Lipid profile of rat heart in sedentary and endurance-trained female and male F344 rats

Six-month-old F344 rats of both sexes either ran on a treadmill five days a week for eight weeks or served as sedentary controls. The training was progressive, set at about 70% of maximal oxygen uptake, while controls sat in a stationary treadmill lane for 15 minutes a day. Powdered heart tissue was extracted with isopropanol and analysed by reversed-phase liquid chromatography–mass spectrometry in positive ion mode.

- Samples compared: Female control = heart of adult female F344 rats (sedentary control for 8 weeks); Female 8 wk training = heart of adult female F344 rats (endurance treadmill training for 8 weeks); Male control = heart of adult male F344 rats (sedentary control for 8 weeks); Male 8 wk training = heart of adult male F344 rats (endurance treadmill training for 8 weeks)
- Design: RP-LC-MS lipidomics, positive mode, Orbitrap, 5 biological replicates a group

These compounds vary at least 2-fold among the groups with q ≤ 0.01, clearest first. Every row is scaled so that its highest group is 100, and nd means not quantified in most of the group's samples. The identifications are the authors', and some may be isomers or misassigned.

| compound | Female control | Female 8 wk training | Male control | Male 8 wk training |
| --- | --- | --- | --- | --- |
| CE 22:6 | 100 | 59 | 54 | 32 |
| TG 18:2_18:2_22:4 | 35 | 34 | 100 | 46 |
| PC 42:6 | 72 | 100 | 47 | 54 |
| CE 20:4 | 100 | 57 | 60 | 40 |
| CAR 19:0 | 37 | 54 | 89 | 100 |
| DG 18:2_20:4 | 69 | 35 | 100 | 46 |
| TG 56:7 | 52 | 45 | 100 | 63 |
| TG 56:6 | 56 | 46 | 100 | 57 |
| PS 38:3 | 100 | 91 | 48 | 86 |

The cholesteryl esters CE 22:6 and CE 20:4 are highest in sedentary female hearts and lower in trained females and in males of both groups. Several polyunsaturated triglycerides and DG 18:2_20:4 peak in sedentary male hearts, with lower levels after training. Heart tissue holds blood, so part of the cholesteryl ester and triglyceride signal may come from circulating lipoproteins.